# Caecal lipids of germ-free mice and mice monocolonized with wild-type or serine palmitoyltransferase-deficient Bacteroides thetaiotaomicron

Germ-free C57BL/6 mice were either left uncolonized or gavaged with a single gut bacterium, Bacteroides thetaiotaomicron. The bacterium was either wild type or a mutant lacking serine palmitoyltransferase (BT_0870), the enzyme that makes the first committed step of sphingolipid synthesis. Caecal samples were extracted with isopropanol and lipids were measured by reversed-phase LC-MS in positive ion mode. Bacteroides are among the few gut bacteria that make their own sphingolipids, including branched-chain (iso) sphingoid bases and ceramides carrying phosphoethanolamine or phosphoinositol head groups.

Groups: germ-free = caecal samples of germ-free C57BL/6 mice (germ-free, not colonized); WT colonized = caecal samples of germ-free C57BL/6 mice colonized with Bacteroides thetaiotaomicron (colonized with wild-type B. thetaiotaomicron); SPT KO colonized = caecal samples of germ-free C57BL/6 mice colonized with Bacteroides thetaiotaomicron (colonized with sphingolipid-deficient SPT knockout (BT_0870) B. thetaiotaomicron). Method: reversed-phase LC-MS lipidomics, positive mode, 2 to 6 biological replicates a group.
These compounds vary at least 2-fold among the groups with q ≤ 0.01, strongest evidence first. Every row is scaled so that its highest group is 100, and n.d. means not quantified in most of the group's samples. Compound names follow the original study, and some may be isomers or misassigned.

name	germ-free	WT colonized	SPT KO colonized
Cer 35:0;O2	<1	100	<1
Sphinganine iso-C16	<1	100	<1
Sphinganine iso-C18	<1	100	<1
PE 33:3	<1	100	53
Cer 18:1;O2/17:1	<1	100	<1
1-Deoxysphinganine iso-C18	<1	100	<1
PE-Cer 35	<1	100	1
PI-Cer 36	<1	100	<1
Cer 18:1;O2/19:1	<1	100	<1
PE 33:2	<1	100	45
PE P-33:3	<1	100	26
PE-Cer 34	<1	100	<1
PI-Cer 34	<1	100	<1
Sphinganine iso-C15	<1	100	<1
PE-Cer 33	<1	100	3
PE-Cer 32	<1	100	4
PE 32:0	<1	16	100
1-Deoxysphinganine iso-C16	1	100	<1
PI-Cer 35	1	100	3
3-Ketosphinganine iso-C16	<1	100	<1
PE 30:0	1	100	59
Sphinganine iso-C17	2	100	2
PE 31:0	1	100	73
Cer 34:0;O2	2	100	5
PE 29:0	1	100	33
LPE 15:0	<1	100	45
Cer 33:0;O2	2	100	11
Deoxyketosphingosine iso-C17	3	100	3
1-Deoxysphinganine iso-C17	5	100	7
PE 33:0	3	45	100
PE 35:2	6	13	100
DG 31:2	4	32	100
LPE 14:0	<1	100	14
DG 31:0	4	61	100
DG 30:2	8	43	100
Sphinganine iso-C19	9	100	22
LPE 18:2	4	100	76
PE 35:1	10	15	100
PE 33:1	10	100	62
MG 15:0	9	77	100
LPE 17:0	12	16	100
DG 39:0	8	100	86
Cer 18:1;O2/21:0	8	68	100
DG 30:0	14	100	71
PE 34:1	19	91	100
3-Ketosphinganine iso-C18	18	100	26
Cer 18:1;O2/20:2	20	86	100
3-Ketosphinganine iso-C17	40	100	33
LPC 22:6	100	27	33
PE P-42:2	31	96	100
PE P-42:3	32	100	92

Iso-branched sphinganines, 1-deoxysphinganines, 3-ketosphinganine and the phosphoethanolamine and phosphoinositol ceramides are high with the wild-type strain and near background in both germ-free mice and mice carrying the mutant. This fits a bacterial origin that depends on serine palmitoyltransferase. By contrast, odd-chain phosphatidylethanolamines such as PE 31:0, PE 33:2 and LPE 15:0 are low in germ-free caecum but present with either strain, as expected for bacterial membrane lipids made independently of that enzyme.